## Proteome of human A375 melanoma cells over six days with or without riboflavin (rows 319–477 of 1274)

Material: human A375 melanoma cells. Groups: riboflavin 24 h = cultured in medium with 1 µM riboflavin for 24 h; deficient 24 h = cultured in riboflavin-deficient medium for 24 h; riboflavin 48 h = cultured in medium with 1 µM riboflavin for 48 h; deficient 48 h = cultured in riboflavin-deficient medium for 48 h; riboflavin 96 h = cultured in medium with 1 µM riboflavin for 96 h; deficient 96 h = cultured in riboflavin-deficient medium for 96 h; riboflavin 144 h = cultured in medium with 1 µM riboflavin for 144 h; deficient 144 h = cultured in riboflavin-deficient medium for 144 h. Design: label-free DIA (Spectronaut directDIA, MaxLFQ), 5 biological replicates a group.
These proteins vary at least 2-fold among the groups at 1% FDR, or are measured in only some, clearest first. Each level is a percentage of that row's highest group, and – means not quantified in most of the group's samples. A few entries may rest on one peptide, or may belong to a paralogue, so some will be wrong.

| gene | name | riboflavin 24 h | deficient 24 h | riboflavin 48 h | deficient 48 h | riboflavin 96 h | deficient 96 h | riboflavin 144 h | deficient 144 h |
| --- | --- | --- | --- | --- | --- | --- | --- | --- | --- |
| SLC26A2 | Sulfate transporter | 41 | 44 | 49 | 53 | 47 | 42 | 100 | 90 |
| TRIB3 | Tribbles homolog 3 | 35 | – | 35 | 23 | 100 | 70 | 19 | – |
| PYCR1 | Pyrroline-5-carboxylate reductase 1, mitochondrial | 46 | 44 | 50 | 52 | 63 | 53 | 100 | 82 |
| SSH3 | Protein phosphatase Slingshot homolog 3 | 48 | 48 | 59 | 58 | 45 | 35 | 100 | 80 |
| FOSB | Protein FosB | 22 | 25 | – | – | 18 | 100 | – | 30 |
| ABHD5 | 1-acylglycerol-3-phosphate O-acyltransferase ABHD5 | 67 | 58 | 44 | 47 | 57 | 100 | 28 | 70 |
| SLC29A1 | Equilibrative nucleoside transporter 1 | 91 | 96 | 100 | 74 | 94 | 85 | 43 | 29 |
| GPC1 | Glypican-1 | 57 | 60 | 48 | 43 | 41 | 100 | 32 | 100 |
| GINS1 | DNA replication complex GINS protein PSF1 | 90 | 95 | 100 | 91 | 92 | 93 | 56 | 38 |
| FANCA | Fanconi anemia group A protein | 91 | 100 | 78 | 98 | 78 | 62 | 72 | 28 |
| ENSEMBL:ENSBTAP00000032840 | taurus) similar to apolipoprotein B, partial | 55 | 59 | 48 | 61 | 100 | 54 | 30 | 25 |
| TJP2 | Tight junction protein 2 | 100 | 94 | 85 | 80 | 89 | 91 | 56 | 46 |
| PFKFB4 | 6-phosphofructo-2-kinase/fructose-2,6-bisphosphatase 4 | 41 | 41 | 53 | 46 | 46 | 55 | 65 | 100 |
| TP53I3 | Quinone oxidoreductase PIG3 | 46 | 46 | 55 | 54 | 60 | 61 | 79 | 100 |
| DEPTOR | DEP domain-containing mTOR-interacting protein | 20 | 14 | 42 | 43 | 33 | 16 | 100 | 35 |
| EPHA3 | Ephrin type-A receptor 3 | 51 | 49 | 59 | 55 | 60 | 33 | 100 | 46 |
| IVNS1ABP | Influenza virus NS1A-binding protein | 97 | 91 | 86 | 96 | 48 | – | 100 | 33 |
| PSPH | Phosphoserine phosphatase | 41 | 42 | 59 | 53 | 92 | 96 | 96 | 100 |
| MAP2K7 | Dual specificity mitogen-activated protein kinase kinase 7 | 100 | 90 | 90 | 89 | 72 | 63 | 53 | 43 |
| SMC2 | Structural maintenance of chromosomes protein 2 | 97 | 100 | 97 | 94 | 93 | 81 | 67 | 45 |
| MPI | Mannose-6-phosphate isomerase | 40 | 41 | 45 | 50 | 41 | 52 | 73 | 100 |
| CYP51A1 | Lanosterol 14-alpha demethylase | 69 | 71 | 87 | 100 | 75 | 46 | 83 | 52 |
| MCM7 | DNA replication licensing factor MCM7 | 100 | 98 | 97 | 94 | 93 | 87 | 63 | 45 |
| NCAPG | Condensin complex subunit 3 | 98 | 98 | 100 | 97 | 93 | 77 | 70 | 49 |
| ITPRIPL2 | Inositol 1,4,5-trisphosphate receptor-interacting protein-like 2 | 54 | 52 | 44 | 45 | 73 | 100 | 23 | 49 |
| ASNS | Asparagine synthetase [glutamine-hydrolyzing] | 49 | 48 | 62 | 50 | 100 | 91 | 93 | 81 |
| EGFR | Epidermal growth factor receptor | 74 | 86 | 61 | 56 | 73 | 100 | 42 | 40 |
| SRSF8 | Serine/arginine-rich splicing factor 8 | 34 | 41 | 37 | 31 | 32 | 45 | 21 | 100 |
| SDSL | Serine dehydratase-like | 38 | 42 | 39 | 44 | 45 | 48 | 67 | 100 |
| PHLDB2 | Pleckstrin homology-like domain family B member 2 | 96 | 93 | 93 | 99 | 100 | 84 | 83 | 47 |
| CDK1 | Cyclin-dependent kinase 1 | 100 | 96 | 99 | 88 | 95 | 84 | 55 | 34 |
| HLA-DQA1 | HLA class II histocompatibility antigen, DQ alpha 1 chain | 30 | 32 | 50 | 48 | 68 | 23 | 100 | 51 |
| MTCL2 | Microtubule cross-linking factor 2 | 99 | 100 | 93 | 92 | 92 | 63 | 84 | 46 |
| PIAS1 | E3 SUMO-protein ligase PIAS1 | 89 | 99 | 94 | 100 | 80 | 57 | 61 | 32 |
| TXNIP | Thioredoxin-interacting protein | 15 | 22 | 21 | – | 51 | 29 | 100 | 23 |
| FAIM | Fas apoptotic inhibitory molecule 1 | 95 | 100 | 85 | 81 | 79 | 68 | 45 | 37 |
| CYB5R2 | NADH-cytochrome b5 reductase 2 | 52 | 52 | 51 | 44 | 61 | 60 | 92 | 100 |
| BLVRB | Flavin reductase (NADPH) | 40 | 41 | 47 | 45 | 48 | 63 | 58 | 100 |
| MCM6 | DNA replication licensing factor MCM6 | 97 | 100 | 99 | 98 | 95 | 93 | 68 | 49 |
| HMGCL | Hydroxymethylglutaryl-CoA lyase, mitochondrial | 37 | 40 | 38 | 47 | 40 | 43 | 74 | 100 |
| DDX49 | Probable ATP-dependent RNA helicase DDX49 | 94 | 100 | 84 | 81 | 81 | 72 | 43 | 43 |
| FARP1 | FERM, ARHGEF and pleckstrin domain-containing protein 1 | 65 | 68 | 72 | 81 | 61 | 46 | 100 | 61 |
| CYFIP2 | Cytoplasmic FMR1-interacting protein 2 | 31 | 33 | 32 | 41 | 31 | 38 | 46 | 100 |
| CCNA2 | Cyclin-A2 | 89 | 93 | 83 | 80 | 78 | 100 | 38 | – |
| KIAA1217 | Sickle tail protein homolog | 61 | 61 | 69 | 75 | 59 | 48 | 100 | 67 |
| ME1 | NADP-dependent malic enzyme | 43 | 41 | 47 | 49 | 54 | 89 | 54 | 100 |
| PLD3 | 5'-3' exonuclease PLD3 | 43 | 46 | 55 | 49 | 57 | 47 | 96 | 100 |
| FRG1 | Protein FRG1 | 94 | 100 | 94 | 95 | 88 | 73 | 59 | 42 |
| POLR3F | DNA-directed RNA polymerase III subunit RPC6 | 93 | 87 | 100 | 87 | 80 | 51 | 80 | 32 |
| DHFR | Dihydrofolate reductase | 84 | 83 | 100 | 76 | 90 | 83 | 47 | 28 |
| KDM2A | Lysine-specific demethylase 2A | 82 | 88 | 76 | 67 | 69 | 100 | 37 | 47 |
| SREBF1 | Sterol regulatory element-binding protein 1 | 63 | 56 | 100 | 90 | 89 | 45 | 80 | 39 |
| P4HA2 | Prolyl 4-hydroxylase subunit alpha-2 | 73 | 71 | 69 | 77 | 47 | 50 | 66 | 100 |
| NKIRAS1 | NF-kappa-B inhibitor-interacting Ras-like protein 1 | 95 | 100 | 86 | 81 | 81 | 79 | 51 | 45 |
| SP2 | Transcription factor Sp2 | 93 | 100 | 89 | 87 | 83 | 66 | 59 | 36 |
| PRKAR1B | cAMP-dependent protein kinase type I-beta regulatory subunit | 87 | 100 | 92 | 86 | 83 | 83 | 49 | 41 |
| GLRX2 | Glutaredoxin-2, mitochondrial | 38 | 43 | 25 | 46 | 40 | 100 | 26 | 96 |
| DHRS7 | Dehydrogenase/reductase SDR family member 7 | 39 | 44 | 36 | 39 | 39 | 55 | 60 | 100 |
| DYNC2I2 | Cytoplasmic dynein 2 intermediate chain 2 | 93 | 93 | 100 | 93 | 88 | 69 | 63 | 35 |
| NAXD | ATP-dependent (S)-NAD(P)H-hydrate dehydratase | 37 | 40 | 38 | 50 | 41 | 54 | 74 | 100 |
| FOXD3 | Forkhead box protein D3 | 94 | 100 | 100 | 83 | 56 | 36 | 74 | 53 |
| DCAF15 | DDB1- and CUL4-associated factor 15 | 96 | 100 | 78 | 85 | 67 | 57 | 47 | 33 |
| ETFDH | Electron transfer flavoprotein-ubiquinone oxidoreductase, mitochondrial | 79 | 84 | 85 | 71 | 81 | 38 | 100 | 40 |
| DHRS1 | Dehydrogenase/reductase SDR family member 1 | 38 | 44 | 52 | 51 | 53 | 58 | 67 | 100 |
| CCDC106 | Coiled-coil domain-containing protein 106 | 43 | 39 | 76 | 81 | 72 | 34 | 100 | 45 |
| USP53 | Ubiquitin carboxyl-terminal hydrolase 53 | 58 | 60 | 63 | 75 | 55 | 33 | 100 | 97 |
| TXNDC9 | Thioredoxin domain-containing protein 9 | 100 | 95 | 92 | 87 | 92 | 95 | 55 | 44 |
| MKLN1 | Muskelin | 94 | 100 | 87 | 83 | 76 | 76 | 56 | 46 |
| UGT8 | 2-hydroxyacylsphingosine 1-beta-galactosyltransferase | 97 | 95 | 100 | 85 | 88 | 79 | 70 | 41 |
| TFAP4 | Transcription factor AP-4 | 100 | 93 | 79 | 68 | 74 | 71 | 61 | 22 |
| SYNE2 | Nesprin-2 | 89 | 93 | 100 | 100 | 88 | 59 | 86 | 39 |
| CTNNAL1 | Alpha-catulin | 92 | 100 | 87 | 79 | 52 | 36 | 35 | – |
| SHPRH | E3 ubiquitin-protein ligase SHPRH | 83 | 100 | 92 | 89 | 76 | 52 | 58 | 26 |
| NPRL3 | GATOR1 complex protein NPRL3 | 83 | 87 | 100 | 92 | 69 | 57 | 46 | 37 |
| RASA1 | Ras GTPase-activating protein 1 | 53 | 55 | 50 | 55 | 53 | 53 | 78 | 100 |
| TRPV4 | Transient receptor potential cation channel subfamily V member 4 | 48 | 47 | 47 | 55 | 48 | 48 | 68 | 100 |
| RND3 | Rho-related GTP-binding protein RhoE | 56 | 54 | 56 | 45 | 61 | 100 | 36 | 28 |
| ZNF593 | Zinc finger protein 593 | 98 | 93 | 93 | 90 | 100 | 74 | 77 | 34 |
| GCLC | Glutamate--cysteine ligase catalytic subunit | 50 | 43 | 47 | 48 | 53 | 88 | 55 | 100 |
| FAS | Tumor necrosis factor receptor superfamily member 6 | 31 | 40 | 23 | 31 | 34 | 66 | 31 | 100 |
| MACROH2A1 | Core histone macro-H2A.1 | 53 | 51 | 48 | 43 | 55 | 92 | 39 | 100 |
| ANAPC7 | Anaphase-promoting complex subunit 7 | 98 | 100 | 93 | 90 | 85 | 77 | 62 | 48 |
| RBIS | Ribosomal biogenesis factor | 90 | 91 | 100 | 85 | 92 | 65 | 90 | 37 |
| CENPQ | Centromere protein Q | 92 | 100 | 99 | 77 | 81 | 78 | 49 | 24 |
| CDC123 | Translation initiation factor eIF2 assembly protein | 91 | 95 | 100 | 77 | 86 | 99 | 39 | 45 |
| GNAS | Guanine nucleotide-binding protein G(s) subunit alpha isoforms XLas | 61 | 62 | 74 | 78 | 65 | 56 | 100 | 47 |
| DNAJC30 | DnaJ homolog subfamily C member 30, mitochondrial | 35 | 33 | 45 | 48 | 45 | 61 | 51 | 100 |
| NDOR1 | NADPH-dependent diflavin oxidoreductase 1 | 80 | 75 | 69 | 36 | 81 | 30 | 100 | – |
| ZBTB38 | Zinc finger and BTB domain-containing protein 38 | 51 | 53 | 58 | 62 | 50 | 45 | 95 | 100 |
| AFAP1L2 | Actin filament-associated protein 1-like 2 | 89 | 89 | 74 | 95 | 67 | 48 | 100 | 44 |
| SOX5 | Transcription factor SOX-5 | 68 | 68 | 80 | 76 | 53 | 38 | 100 | 55 |
| MGST1 | Microsomal glutathione S-transferase 1 | 42 | 43 | 32 | 40 | 43 | 69 | 48 | 100 |
| OIP5 | Protein Mis18-beta | 100 | 95 | 83 | 67 | 78 | 64 | 28 | – |
| DECR2 | Peroxisomal 2,4-dienoyl-CoA reductase [(3E)-enoyl-CoA-producing] | 44 | 48 | 52 | 50 | 57 | 67 | 78 | 100 |
| SDCBP | Syntenin-1 | 90 | 88 | 100 | 92 | 87 | 74 | 69 | 45 |
| CES2 | Cocaine esterase | – | 23 | 31 | 29 | – | 39 | 54 | 100 |
| ORC6 | Origin recognition complex subunit 6 | 100 | 98 | 78 | 67 | 70 | 72 | 36 | – |
| DNAJB2 | DnaJ homolog subfamily B member 2 | 34 | 39 | 39 | 35 | 40 | 47 | 45 | 100 |
| FBXL6 | F-box/LRR-repeat protein 6 | 93 | 75 | 100 | 97 | 76 | 51 | 78 | 38 |
| KLHL21 | Kelch-like protein 21 | 86 | 85 | 62 | 50 | 67 | 100 | 37 | 41 |
| TCF12 | Transcription factor 12 | 98 | 100 | 79 | 80 | 80 | 66 | 65 | 41 |
| SPRY4 | Protein sprouty homolog 4 | 44 | 46 | 38 | 48 | 56 | 49 | 100 | 54 |
| GSTM3 | Glutathione S-transferase Mu 3 | 43 | 43 | 45 | 48 | 50 | 70 | 60 | 100 |
| ISG20 | Interferon-stimulated gene 20 kDa protein | 44 | 43 | 44 | 59 | 49 | 46 | 100 | 65 |
| SCRN2 | Secernin-2 | 46 | 43 | 60 | 50 | 55 | 56 | 91 | 100 |
| SH2B3 | SH2B adapter protein 3 | 50 | 50 | 49 | 60 | 53 | 43 | 100 | 79 |
| PSAT1 | Phosphoserine aminotransferase | 50 | 49 | 63 | 54 | 100 | 100 | 89 | 81 |
| CENPE | Centromere-associated protein E | 88 | 100 | 70 | 68 | 64 | 51 | 32 | – |
| TOP3A | DNA topoisomerase 3-alpha | 100 | 96 | 93 | 91 | 81 | 90 | 51 | 46 |
| LDLR | Low-density lipoprotein receptor | 70 | 72 | 92 | 98 | 83 | 48 | 100 | 34 |
| NAF1 | H/ACA ribonucleoprotein complex non-core subunit NAF1 | 100 | 88 | 89 | 82 | 86 | 88 | 54 | 39 |
| PXDN | Peroxidasin homolog | 58 | 60 | 62 | 68 | 94 | 48 | 100 | 34 |
| POR | NADPH--cytochrome P450 reductase | 91 | 87 | 95 | 79 | 100 | 66 | 97 | 46 |
| SH3BP4 | SH3 domain-binding protein 4 | 86 | 100 | 72 | 64 | 77 | 84 | 40 | 38 |
| TUT1 | Speckle targeted PIP5K1A-regulated poly(A) polymerase | 100 | 97 | 90 | 87 | 85 | 91 | 49 | 49 |
| LAMA4 | Laminin subunit alpha-4 | 47 | 50 | 50 | 54 | 50 | 30 | 100 | 65 |
| EIF4A2 | Eukaryotic initiation factor 4A-II | 93 | 93 | 51 | 100 | 43 | 54 | 72 | 98 |
| ANKH | Mineralization regulator ANKH | 42 | 47 | 45 | 56 | 46 | 28 | 100 | 39 |
| TMX2 | Thioredoxin-related transmembrane protein 2 | 80 | 85 | 74 | 75 | 90 | 100 | 48 | 61 |
| IDI1 | Isopentenyl-diphosphate Delta-isomerase 1 | 51 | 53 | 85 | 74 | 76 | 58 | 100 | 46 |
| HJURP | Holliday junction recognition protein | 100 | 99 | 78 | 70 | 89 | 83 | 35 | 37 |
| IL1RAP | Interleukin-1 receptor accessory protein | 100 | 99 | 98 | 95 | 88 | 61 | 65 | 28 |
| ARHGEF40 | Rho guanine nucleotide exchange factor 40 | 65 | 66 | 66 | 75 | 54 | 43 | 100 | 67 |
| PEDS1 | Plasmanylethanolamine desaturase 1 | 90 | 100 | 84 | 90 | 70 | 70 | 43 | 79 |
| ERBB3 | Receptor tyrosine-protein kinase erbB-3 | 76 | 72 | 78 | 90 | 70 | 41 | 100 | 68 |
| SKA1 | SKA complex subunit 1 | 84 | 100 | 77 | 70 | 75 | 88 | 36 | 29 |
| PTER | N-acetyltaurine hydrolase | 40 | 45 | 47 | 37 | 64 | 66 | 95 | 100 |
| SLC17A5 | Sialin | 32 | 33 | 30 | 37 | 36 | 35 | 66 | 100 |
| POLE | DNA polymerase epsilon catalytic subunit A | 98 | 100 | 95 | 89 | 85 | 42 | 49 | – |
| PLPP6 | Polyisoprenoid diphosphate/phosphate phosphohydrolase PLPP6 | 46 | 45 | 48 | 50 | 50 | 55 | 74 | 100 |
| SLC1A5 | Neutral amino acid transporter B(0) | 60 | 62 | 60 | 51 | 79 | 100 | 41 | 53 |
| SOX2 | Transcription factor SOX-2 | 82 | 96 | 100 | 76 | 57 | 35 | 66 | – |
| FCHSD1 | F-BAR and double SH3 domains protein 1 | 35 | 37 | 45 | 47 | 52 | 51 | 86 | 100 |
| PLEKHG5 | Pleckstrin homology domain-containing family G member 5 | 32 | 41 | 48 | 48 | 53 | 35 | 100 | 74 |
| CD70 | CD70 antigen | 40 | 37 | 36 | 43 | 38 | 48 | 40 | 100 |
| CCDC77 | Coiled-coil domain-containing protein 77 | 88 | 100 | 80 | 78 | 62 | 68 | 56 | 31 |
| TAGLN3 | Transgelin-3 | 37 | 28 | 22 | 28 | 27 | 50 | 57 | 100 |
| JUN | Transcription factor Jun | – | – | – | – | – | 100 | – | 16 |
| LMF1 | Lipase maturation factor 1 | 36 | 41 | 43 | 43 | 55 | 54 | 74 | 100 |
| NUSAP1 | Nucleolar and spindle-associated protein 1 | 95 | 100 | 91 | 84 | 77 | 65 | 47 | – |
| NID1 | Nidogen-1 | 59 | 80 | 58 | 78 | 58 | 25 | 100 | 24 |
| EGR3 | Early growth response protein 3 | 44 | 36 | 25 | 46 | 45 | 46 | 91 | 100 |
| DNAJB6 | DnaJ homolog subfamily B member 6 | 96 | 100 | 78 | 76 | 74 | 76 | 54 | 43 |
| DNASE2 | Deoxyribonuclease-2-alpha | 37 | 29 | 47 | 53 | 55 | 70 | 96 | 100 |
| AGMO | Alkylglycerol monooxygenase | 75 | 84 | 89 | 88 | 81 | 49 | 100 | 38 |
| XRCC3 | DNA repair protein XRCC3 | 97 | 100 | 99 | 89 | 82 | 72 | 38 | 44 |
| NDC80 | Kinetochore protein NDC80 homolog | 98 | 100 | 97 | 81 | 91 | 65 | 48 | – |
| HLA-DQB1 | HLA class II histocompatibility antigen, DQ beta 1 chain | 52 | 57 | 74 | 59 | 94 | 48 | 100 | 75 |
| WARS1 | Tryptophan--tRNA ligase, cytoplasmic | 49 | 48 | 57 | 56 | 72 | 77 | 100 | 95 |
| CNBP | CCHC-type zinc finger nucleic acid binding protein | 56 | 80 | 4 | 66 | 49 | 100 | 71 | 79 |
| KGD4 | Alpha-ketoglutarate dehydrogenase component 4 | 83 | 69 | 85 | 52 | 80 | 39 | 100 | 45 |
| CPPED1 | Serine/threonine-protein phosphatase CPPED1 | 48 | 44 | 50 | 52 | 52 | 74 | 66 | 100 |
| SLC48A1 | Heme transporter HRG1 | 27 | 21 | 22 | 33 | 29 | 51 | 43 | 100 |
| ZNF106 | Zinc finger protein 106 | 94 | 100 | 75 | 81 | 69 | 63 | 44 | 43 |
| CDK4 | Cyclin-dependent kinase 4 | 98 | 100 | 96 | 97 | 80 | 63 | 64 | 48 |
| CKB | Creatine kinase B-type | 100 | 88 | 95 | 82 | 68 | 50 | 63 | 44 |
| GPNMB | Transmembrane glycoprotein NMB | 44 | 41 | 41 | 41 | 51 | 61 | 79 | 100 |
| MCM2 | DNA replication licensing factor MCM2 | 100 | 97 | 96 | 93 | 97 | 95 | 62 | 48 |
| PTGR1 | Prostaglandin reductase 1 | 50 | 47 | 54 | 59 | 54 | 74 | 67 | 100 |